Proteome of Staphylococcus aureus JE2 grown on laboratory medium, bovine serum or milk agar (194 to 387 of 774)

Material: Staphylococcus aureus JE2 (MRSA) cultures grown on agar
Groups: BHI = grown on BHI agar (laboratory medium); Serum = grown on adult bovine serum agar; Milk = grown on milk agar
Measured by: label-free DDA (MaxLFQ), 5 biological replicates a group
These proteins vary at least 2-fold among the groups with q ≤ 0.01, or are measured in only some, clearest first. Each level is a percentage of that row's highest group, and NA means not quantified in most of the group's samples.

pheS (Phenylalanine--tRNA ligase alpha subunit) [Q2FHU3]: BHI = 100, Serum = 83, Milk = 11; pdxS (Pyridoxal 5'-phosphate synthase subunit PdxS) [Q2FJC1]: BHI = 100, Serum = 55, Milk = 20; tig (Trigger factor) [Q2FG61]: BHI = 100, Serum = 58, Milk = 20; SAUSA300_0331 (Uncharacterized protein) [A0A0H2XHI0]: BHI = 100, Serum = 12, Milk = 13; dapB (4-hydroxy-tetrahydrodipicolinate reductase) [Q2FH42]: BHI = NA, Serum = 100, Milk = 13; hemG (Coproporphyrinogen III oxidase) [A0A0H2XFK8]: BHI = 64, Serum = 13, Milk = 100; crr (PTS system glucose-specific EIIA component) [A0A0H2XJ98]: BHI = 100, Serum = 89, Milk = 20; SAUSA300_0985 (Glutaredoxin domain-containing protein) [A0A0H2XEN4]: BHI = 100, Serum = 10, Milk = 18; metK (S-adenosylmethionine synthase) [Q2FFV6]: BHI = 22, Serum = 100, Milk = 34; fba (Fructose-bisphosphate aldolase) [A0A0H2XHZ5]: BHI = 100, Serum = 68, Milk = 18; SAUSA300_2522 (DUF4176 domain-containing protein) [A0A0H2XHA6]: BHI = 100, Serum = 10, Milk = 33; SAUSA300_0664 (Uncharacterized protein) [A0A0H2XK60]: BHI = 100, Serum = 54, Milk = 10; rpmD (Large ribosomal subunit protein uL30) [Q2FEQ7]: BHI = 100, Serum = 14, Milk = 18; valS (Valine--tRNA ligase) [Q2FG72]: BHI = 100, Serum = 67, Milk = 16; SAUSA300_2578 (Putative phage infection protein) [A0A0H2XF74]: BHI = 39, Serum = 14, Milk = 100; moaD (Molybdopterin synthase sulfur carrier subunit) [A0A0H2XEJ5]: BHI = 100, Serum = 14, Milk = 15; rplM (Large ribosomal subunit protein uL13) [Q2FES1]: BHI = 100, Serum = 48, Milk = 24; folC (tetrahydrofolate synthase) [A0A0H2XDV3]: BHI = 76, Serum = 11, Milk = 100; SAUSA300_1683 (Chorismate mutase/phospho-2-dehydro-3-deoxyheptonate aldolase) [A0A0H2XI85]: BHI = 14, Serum = 100, Milk = 27; pta (Phosphate acetyltransferase) [A0A0H2XHL4]: BHI = 100, Serum = 67, Milk = 20; SAUSA300_0789 (Putative thioredoxin) [A0A0H2XHS5]: BHI = 100, Serum = 54, Milk = 14; perR (Peroxide-responsive repressor PerR) [Q2FFN4]: BHI = 100, Serum = 68, Milk = 13; cidC (Pyruvate oxidase) [A0A0H2XGE9]: BHI = 21, Serum = 100, Milk = 41; mtlA (Mannitol-specific phosphotransferase enzyme IIA component) [A0A0H2XGP6]: BHI = 100, Serum = 15, Milk = 32; SAUSA300_1020 (Glycerophosphoryl diester phosphodiesterase family protein) [A0A0H2XFL4]: BHI = 12, Serum = 100, Milk = 65; SAUSA300_1323 (Scaffold protein Nfu/NifU N-terminal domain-containing protein) [A0A0H2XIM7]: BHI = 100, Serum = 14, Milk = 17; rplK (Large ribosomal subunit protein uL11) [Q2FJA3]: BHI = 100, Serum = 31, Milk = 17; SAUSA300_2042 (HMA domain-containing protein) [A0A0H2XJI4]: BHI = 100, Serum = NA, Milk = 10; SAUSA300_2332 (Heat shock protein) [A0A0H2XH81]: BHI = 31, Serum = 100, Milk = 9; SAUSA300_1018 (SCP-like extracellular protein) [A0A0H2XK37]: BHI = 7, Serum = 8, Milk = 100.
SAUSA300_0655 (Probable transcriptional regulatory protein SAUSA300_0655) [Q2FIX0]: BHI = 100, Serum = 62, Milk = 21; SAUSA300_0486 (Polyribonucleotide nucleotidyltransferase) [A0A0H2XEG5]: BHI = 100, Serum = 15, Milk = 6; SAUSA300_0790 (Putative arsenate reductase) [A0A0H2XJ60]: BHI = 100, Serum = 96, Milk = 14; sodM (Superoxide dismutase [Mn/Fe] 2) [Q2FKC6]: BHI = 100, Serum = 77, Milk = 15; gltA (Citrate synthase) [A0A0H2XGL1]: BHI = 31, Serum = 100, Milk = 21; SAUSA300_0003 (Uncharacterized protein) [A0A0H2XEP1]: BHI = 100, Serum = 66, Milk = 10; fabD (Malonyl CoA-acyl carrier protein transacylase) [A0A0H2XJ76]: BHI = 100, Serum = 57, Milk = 21; SAUSA300_2140 (D-ornithine--citrate ligase SfnaD) [A0A0H2XFX5]: BHI = 13, Serum = 100, Milk = 5; rplI (Large ribosomal subunit protein bL9) [Q2FKP1]: BHI = 100, Serum = 54, Milk = 10; SAUSA300_1970 (Putative exonuclease) [A0A0H2XFR8]: BHI = 82, Serum = 21, Milk = 100; mreC (Cell shape-determining protein MreC) [A0A0H2XG99]: BHI = 40, Serum = 19, Milk = 100; SAUSA300_2261 (Lactose phosphotransferase system repressor) [A0A0H2XI51]: BHI = 16, Serum = 77, Milk = 100; SAUSA300_0025 (5-nucleotidase family protein) [A0A0H2XI02]: BHI = 76, Serum = 6, Milk = 100; purA (Adenylosuccinate synthetase) [A0A0H2XG07]: BHI = 25, Serum = 100, Milk = 19; SAUSA300_0014 (Cyclic-di-AMP phosphodiesterase) [A0A0H2XJV8]: BHI = 19, Serum = 100, Milk = 49; luxS (S-ribosylhomocysteine lyase) [Q2FEZ4]: BHI = 100, Serum = 44, Milk = 11; dnaE (DNA polymerase III subunit alpha) [A0A0H2XJJ3]: BHI = 11, Serum = 46, Milk = 100; SAUSA300_0576 (Putative Pyridine nucleotide-disulphide oxidoreductase) [A0A0H2XJ58]: BHI = 21, Serum = 100, Milk = 14; SAUSA300_1884 (CamS sex pheromone cAM373) [A0A0H2XG95]: BHI = 35, Serum = 23, Milk = 100; SAUSA300_0339 (Luciferase-like domain-containing protein) [A0A0H2XGT1]: BHI = 21, Serum = 100, Milk = 92; mupG (6-phospho-N-acetylmuramidase) [A0A0H2XHV5]: BHI = 28, Serum = 18, Milk = 100; def (Peptide deformylase) [A0A0H2XIK0]: BHI = 100, Serum = 39, Milk = 22; SAUSA300_0100 (Uncharacterized lipoprotein SAUSA300_0100) [Q2FKG1]: BHI = 13, Serum = NA, Milk = 100; SAUSA300_2251 (Dehydrogenase family protein) [A0A0H2XGA1]: BHI = 27, Serum = 100, Milk = 74; SAUSA300_1506 (Thiamine-binding protein domain-containing protein) [A0A0H2XHN9]: BHI = 80, Serum = 100, Milk = 17; SAUSA300_0349 (DUF1398 domain-containing protein) [A0A0H2XGL5]: BHI = 100, Serum = 17, Milk = 24; hutI (Imidazolonepropionase) [Q2FEG6]: BHI = 63, Serum = 22, Milk = 100; SAUSA300_1184 (Thiamine-binding protein domain-containing protein) [A0A0H2XG57]: BHI = 100, Serum = 64, Milk = 11; SAUSA300_2619 (DNA-directed RNA polymerase subunit delta) [A0A0H2XFB9]: BHI = NA, Serum = 100, Milk = 8; rplX (Large ribosomal subunit protein uL24) [Q2FEQ0]: BHI = 100, Serum = 24, Milk = 15.
SAUSA300_0355 (Probable acetyl-CoA acyltransferase) [Q2FJQ9]: BHI = 100, Serum = 77, Milk = 21; SAUSA300_0383 (DNA-binding protein) [A0A0H2XIC4]: BHI = 100, Serum = 62, Milk = 21; arcC3 (Carbamate kinase 3) [Q2FKJ8]: BHI = 17, Serum = 20, Milk = 100; SAUSA300_0843 (FeS cluster biogenesis domain-containing protein) [A0A0H2XH04]: BHI = 100, Serum = 15, Milk = 33; SAUSA300_2148 (Alpha/beta hydrolase) [A0A0H2XJ93]: BHI = 18, Serum = 15, Milk = 100; SAUSA300_0725 (Bacillithiol system redox-active protein YtxJ) [A0A0H2XHU8]: BHI = 100, Serum = 25, Milk = 15; SAUSA300_0812 (Phage capsid protein) [A0A0H2XJ51]: BHI = 17, Serum = 31, Milk = 100; icd (Isocitrate dehydrogenase) [A0A0H2XHS2]: BHI = 25, Serum = 100, Milk = 52; rplO (Large ribosomal subunit protein uL15) [Q2FEQ8]: BHI = 100, Serum = 39, Milk = 15; pepS (Aminopeptidase PepS) [A0A0H2XI24]: BHI = 53, Serum = 100, Milk = 25; SAUSA300_1997 (UPF0033 domain-containing protein) [A0A0H2XHK7]: BHI = 100, Serum = NA, Milk = 6; SAUSA300_1437 (PhiSLT ORF204-like protein) [A0A0H2XFR5]: BHI = 10, Serum = 24, Milk = 100; grpE (Protein GrpE) [Q2FGE2]: BHI = 100, Serum = 43, Milk = 21; SAUSA300_0677 (Putative deoxyribodipyrimidine photolyase) [A0A0H2XJF9]: BHI = 43, Serum = 18, Milk = 100; SAUSA300_1068 (Antibacterial protein) [A0A0H2XGG8]: BHI = 100, Serum = NA, Milk = 9; acpP (Acyl carrier protein) [Q2FHK6]: BHI = 100, Serum = 21, Milk = 16; SAUSA300_2504 (Acyltransferase) [A0A0H2XFE4]: BHI = 45, Serum = 16, Milk = 100; epiF (Lantibiotic epidermin immunity protein F) [A0A0H2XGC6]: BHI = 24, Serum = 42, Milk = 100; rplY (Large ribosomal subunit protein bL25) [Q2FJE0]: BHI = 100, Serum = 41, Milk = 26; gpsB (Cell cycle protein GpsB) [Q2FGZ4]: BHI = 80, Serum = 100, Milk = 20; floA (Flotillin-like protein FloA) [Q2FGF0]: BHI = 25, Serum = 100, Milk = 76; murP (PTS system MurNAc-GlcNAc-specific EIIBC component) [Q2FK70]: BHI = 23, Serum = 21, Milk = 100; SAUSA300_1853 (Transcriptional regulator) [A0A0H2XGJ5]: BHI = 100, Serum = NA, Milk = 9; SAUSA300_1532 (Iron transporter) [A0A0H2XGA0]: BHI = 18, Serum = 100, Milk = 28; sarZ (HTH-type transcriptional regulator SarZ) [Q2FEB2]: BHI = 100, Serum = 18, Milk = 86; SAUSA300_2159 (Aldo/keto reductase family protein) [A0A0H2XFJ6]: BHI = 16, Serum = 100, Milk = 59; hemB (Delta-aminolevulinic acid dehydratase) [A0A0H2XHM1]: BHI = 76, Serum = 100, Milk = 14; SAUSA300_0807 (Pathogenicity island protein) [A0A0H2XH41]: BHI = 7, Serum = 7, Milk = 100; cls (Cardiolipin synthase) [A0A0H2XGI3]: BHI = 18, Serum = 54, Milk = 100; rpoY (DNA-directed RNA polymerase subunit epsilon) [Q2FHZ0]: BHI = 100, Serum = 18, Milk = 22.
hrcA (Heat-inducible transcription repressor HrcA) [Q2FGE1]: BHI = 16, Serum = 100, Milk = 100; hslO (33 kDa chaperonin) [Q2FJC9]: BHI = 100, Serum = 24, Milk = 24; nagD (Acid sugar phosphatase) [Q2FIE5]: BHI = 100, Serum = 90, Milk = 28; SAUSA300_2259 (Putative transcriptional regulator) [A0A0H2XHQ0]: BHI = 42, Serum = 21, Milk = 100; saeS (Histidine protein kinase SaeS) [Q2FIT5]: BHI = 22, Serum = 58, Milk = 100; pgcA (Phosphoglucomutase) [Q2FE11]: BHI = 51, Serum = 100, Milk = 20; rpsO (Small ribosomal subunit protein uS15) [Q2FHG5]: BHI = 100, Serum = 95, Milk = 15; qoxA (Probable quinol oxidase subunit 2) [Q2FI17]: BHI = 43, Serum = 22, Milk = 100; SAUSA300_0816 (UPF0337 protein SAUSA300_0816) [Q2FIG2]: BHI = 100, Serum = 24, Milk = 14; SAUSA300_0247 (Putative teichoic acid biosynthesis protein B) [A0A0H2XHX1]: BHI = 25, Serum = 100, Milk = 66; pckA (Phosphoenolpyruvate carboxykinase (ATP)) [Q2FFV5]: BHI = 100, Serum = 21, Milk = 29; SAUSA300_1932 (Conserved hypothetical phage protein) [A0A0H2XK44]: BHI = 100, Serum = NA, Milk = 10; prsA (Foldase protein PrsA) [Q2FFQ5]: BHI = 100, Serum = 36, Milk = 21; purL (Phosphoribosylformylglycinamidine synthase subunit PurL) [Q2FI09]: BHI = NA, Serum = 100, Milk = 28; SAUSA300_0952 (Aminotransferase) [A0A0H2XFA8]: BHI = 15, Serum = 100, Milk = 90; ftsH (ATP-dependent zinc metalloprotease FtsH) [A0A0H2XGW5]: BHI = 28, Serum = 100, Milk = 57; pbp3 (Penicillin-binding protein 3) [A0A0H2XJ39]: BHI = 19, Serum = 26, Milk = 100; SAUSA300_2343 (nitrate reductase (quinone)) [A0A0H2XEE7]: BHI = 100, Serum = 10, Milk = 28; murA (UDP-N-acetylglucosamine 1-carboxyvinyltransferase) [A0A0H2XGP3]: BHI = 46, Serum = 27, Milk = 100; lytM (lysostaphin) [A0A0H2XF37]: BHI = 100, Serum = 10, Milk = 98; SAUSA300_1247 (Thioesterase domain-containing protein) [A0A0H2XFE3]: BHI = 58, Serum = 19, Milk = 100; azo1 (FMN-dependent NADPH-azoreductase) [Q2FJ80]: BHI = 25, Serum = 100, Milk = 27; hup (DNA-binding protein HU) [A0A0H2XF50]: BHI = 96, Serum = 100, Milk = 25; SAUSA300_0070 (Putative lysophospholipase) [A0A0H2XHZ1]: BHI = 86, Serum = 100, Milk = 19; pxpA (5-oxoprolinase subunit A) [Q2FGC1]: BHI = 7, Serum = 100, Milk = 33; pcrA (ATP-dependent DNA helicase) [A0A0H2XF75]: BHI = 61, Serum = 22, Milk = 100; SAUSA300_0883 (Putative surface protein) [A0A0H2XIW0]: BHI = 100, Serum = NA, Milk = 18; SAUSA300_1803 (Staphylococcal protein) [A0A0H2XIA7]: BHI = 100, Serum = 15, Milk = 72; divIB (Cell division protein DivIB) [A0A0H2XHZ8]: BHI = 47, Serum = 21, Milk = 100; rocA (1-pyrroline-5-carboxylate dehydrogenase) [Q2FDV3]: BHI = 28, Serum = 100, Milk = 96.
glpF (Glycerol uptake facilitator) [A0A0H2XFG7]: BHI = 15, Serum = 20, Milk = 100; glpK (Glycerol kinase) [Q2FHD9]: BHI = 30, Serum = 56, Milk = 100; metN1 (Methionine import ATP-binding protein MetN 1) [Q2FJI0]: BHI = NA, Serum = 100, Milk = 19; SAUSA300_0225 (Probable acetyl-CoA acyltransferase) [A0A0H2XKL6]: BHI = NA, Serum = 24, Milk = 100; ptsH (Phosphocarrier protein HPr) [A0A0H2XHT7]: BHI = 100, Serum = 23, Milk = 22; scdA (Iron-sulfur cluster repair protein ScdA) [Q2FK11]: BHI = 100, Serum = 15, Milk = 11; SAUSA300_2319 (Ferredoxin--NADP reductase) [Q2FEC4]: BHI = 21, Serum = 100, Milk = 56; SAUSA300_1548 (ComE operon protein 2) [A0A0H2XFG3]: BHI = 100, Serum = 35, Milk = 17; SAUSA300_2269 (Uncharacterized protein) [A0A0H2XF08]: BHI = 44, Serum = 100, Milk = 14; SAUSA300_2492 (Acetyltransferase) [A0A0H2XI29]: BHI = 100, Serum = 93, Milk = 17; gudB (Glutamate dehydrogenase) [A0A0H2XHC2]: BHI = 100, Serum = 53, Milk = 25; sdrC (Serine-aspartate repeat-containing protein C) [Q2FJ79]: BHI = 100, Serum = 9, Milk = 46; ddh (D-lactate dehydrogenase) [A0A0H2XH62]: BHI = 100, Serum = 27, Milk = 42; SAUSA300_2213 (AcrB/AcrD/AcrF family protein) [A0A0H2XER4]: BHI = 25, Serum = 26, Milk = 100; SAUSA300_1785 (Putative ABC transporter protein EcsB) [A0A0H2XFZ7]: BHI = 17, Serum = 100, Milk = 24; SAUSA300_0913 (Putative membrane protein) [A0A0H2XHI8]: BHI = 19, Serum = 83, Milk = 100; apt (Adenine phosphoribosyltransferase) [Q2FG92]: BHI = 100, Serum = 19, Milk = 56; SAUSA300_0753 (Epimerase family protein SAUSA300_0753) [Q2FIM4]: BHI = 27, Serum = 63, Milk = 100; plc (1-phosphatidylinositol phosphodiesterase) [A0A0H2XK15]: BHI = 100, Serum = 11, Milk = 58; SAUSA300_1908 (Uncharacterized protein) [A0A0H2XDY4]: BHI = 30, Serum = 19, Milk = 100; infC (Translation initiation factor IF-3) [Q2FG56]: BHI = 100, Serum = 51, Milk = 27; rpmF (Large ribosomal subunit protein bL32) [Q2FHV3]: BHI = 100, Serum = 18, Milk = 11; pbp4 (Penicillin-binding protein 4) [A0A0H2XG19]: BHI = 24, Serum = 20, Milk = 100; ilvD (Dihydroxy-acid dehydratase) [Q2FF71]: BHI = NA, Serum = 100, Milk = 23; SAUSA300_1086 (Putative cell-division initiation protein) [A0A0H2XER6]: BHI = 75, Serum = 100, Milk = 28; SAUSA300_2021 (S1 RNA binding domain protein) [A0A0H2XFU0]: BHI = 75, Serum = 26, Milk = 100; fda (Fructose-bisphosphate aldolase class 1) [Q2FDQ4]: BHI = 80, Serum = 100, Milk = 32; rsfS (Ribosomal silencing factor RsfS) [A0A0H2XFH1]: BHI = 100, Serum = 69, Milk = 25; SAUSA300_0825 (Probable nitronate monooxygenase) [Q2FIF3]: BHI = 50, Serum = 19, Milk = 100; dat (D-alanine aminotransferase) [A0A0H2XHU6]: BHI = 44, Serum = 100, Milk = 33.
SAUSA300_0666 (Cytokinin riboside 5-monophosphate phosphoribohydrolase) [A0A0H2XHT4]: BHI = 60, Serum = 100, Milk = 20; SAUSA300_1976 (Probable succinyl-diaminopimelate desuccinylase) [A0A0H2XKA6]: BHI = 20, Serum = 12, Milk = 100; SAUSA300_0617 (Na+/H+ antiporter) [A0A0H2XKF9]: BHI = 20, Serum = 100, Milk = 47; tsaD (tRNA N6-adenosine threonylcarbamoyltransferase) [Q2FF75]: BHI = 18, Serum = 29, Milk = 100; SAUSA300_1582 (UPF0337 protein SAUSA300_1582) [Q2FGA1]: BHI = 100, Serum = 23, Milk = 23; rbsD (D-ribose pyranase) [Q2FK01]: BHI = 52, Serum = 100, Milk = 18; mutL (DNA mismatch repair protein MutL) [Q2FHE2]: BHI = 19, Serum = 100, Milk = 42; SAUSA300_1653 (UPF0173 metal-dependent hydrolase SAUSA300_1653) [Q2FG31]: BHI = 100, Serum = 75, Milk = 25; SAUSA300_2404 (Glutamate synthase domain-containing protein) [A0A0H2XHG7]: BHI = 18, Serum = 62, Milk = 100; accB (Biotin carboxyl carrier protein of acetyl-CoA carboxylase) [A0A0H2XGF5]: BHI = 100, Serum = 22, Milk = 17; SAUSA300_0620 (ABC transporter ATP-binding protein) [A0A0H2XHW1]: BHI = 32, Serum = 100, Milk = 59; trxA (Thioredoxin) [Q2FHT6]: BHI = 100, Serum = 37, Milk = 25; SAUSA300_2418 (Carboxymuconolactone decarboxylase-like domain-containing protein) [A0A0H2XGT6]: BHI = 100, Serum = 97, Milk = 27; SAUSA300_0830 (DUF1027 domain-containing protein) [A0A0H2XGQ7]: BHI = 48, Serum = 100, Milk = 14; menC (o-succinylbenzoate synthase) [A0A0H2XI82]: BHI = 18, Serum = 100, Milk = 25; SAUSA300_1581 (Uncharacterized protein) [A0A0H2XG02]: BHI = 100, Serum = 20, Milk = 41; SAUSA300_0175 (Putative lipoprotein) [A0A0H2XJJ1]: BHI = 15, Serum = 22, Milk = 100; SAUSA300_2460 (Acetyltransferase family protein) [A0A0H2XEP7]: BHI = 100, Serum = 31, Milk = 24; pgk (Phosphoglycerate kinase) [Q2FIM0]: BHI = 100, Serum = 78, Milk = 34; SAUSA300_1888 (His repressor) [A0A0H2XJM3]: BHI = 47, Serum = 100, Milk = 25; gltX (Glutamate--tRNA ligase) [Q2FJB2]: BHI = 100, Serum = 83, Milk = 24; sodA (Superoxide dismutase [Mn/Fe] 1) [Q2FGH0]: BHI = 76, Serum = 100, Milk = 26; trxB (Thioredoxin reductase) [A0A0H2XHQ2]: BHI = 100, Serum = 99, Milk = 34; SAUSA300_2592 (DoxX family protein) [A0A0H2XJ20]: BHI = 38, Serum = 28, Milk = 100; SAUSA300_0721 (Transferrin receptor) [A0A0H2XKM7]: BHI = 61, Serum = 100, Milk = 23; rny (Ribonuclease Y) [Q2FHF2]: BHI = 31, Serum = 100, Milk = 61; SAUSA300_1590 (GTP pyrophosphokinase) [A0A0H2XKG5]: BHI = 29, Serum = 95, Milk = 100; SAUSA300_1007 (Inositol monophosphatase family protein) [A0A0H2XHI3]: BHI = 23, Serum = 95, Milk = 100; SAUSA300_0717 (ribonucleoside-diphosphate reductase) [A0A0H2XI26]: BHI = 73, Serum = 29, Milk = 100; SAUSA300_0834 (D-isomer specific 2-hydroxyacid dehydrogenase) [A0A0H2XIS1]: BHI = 23, Serum = 59, Milk = 100.
SAUSA300_2473 (Alpha/beta hydrolase fold-3 domain-containing protein) [A0A0H2XJG5]: BHI = 30, Serum = 100, Milk = 64; ampA (Cytosol aminopeptidase) [A0A0H2XDZ4]: BHI = 41, Serum = 100, Milk = 26; SAUSA300_2485 (Methylated-DNA--protein-cysteine methyltransferase) [A0A0H2XFW8]: BHI = 100, Serum = 19, Milk = 59; proC (Pyrroline-5-carboxylate reductase) [A0A0H2XGB3]: BHI = 33, Serum = 100, Milk = 39; sepF (Cell division protein SepF) [Q2FHP8]: BHI = 100, Serum = 17, Milk = 26; SAUSA300_2430 (Uncharacterized lipoprotein SAUSA300_2430) [Q2FE14]: BHI = 27, Serum = 23, Milk = 100; SAUSA300_2639 (Cold shock protein CspA) [A0A0H2XH55]: BHI = 100, Serum = NA, Milk = 29; SAUSA300_0067 (Universal stress protein family) [A0A0H2XKH6]: BHI = 28, Serum = 41, Milk = 100; SAUSA300_0356 (Cyclase family protein) [A0A0H2XFA3]: BHI = NA, Serum = 100, Milk = 18; lysA (Diaminopimelate decarboxylase) [A0A0H2XFD9]: BHI = 27, Serum = 100, Milk = 68; rpsH (Small ribosomal subunit protein uS8) [Q2FEQ3]: BHI = 100, Serum = 31, Milk = 31; SAUSA300_0841 (Type II NADH:quinone oxidoreductase) [A0A0H2XK09]: BHI = 30, Serum = 41, Milk = 100; SAUSA300_1691 (Glutamyl-aminopeptidase) [A0A0H2XJ82]: BHI = 83, Serum = 100, Milk = 29; SAUSA300_2125 (Iron-sulfur cluster carrier protein) [A0A0H2XGU4]: BHI = 31, Serum = 69, Milk = 100.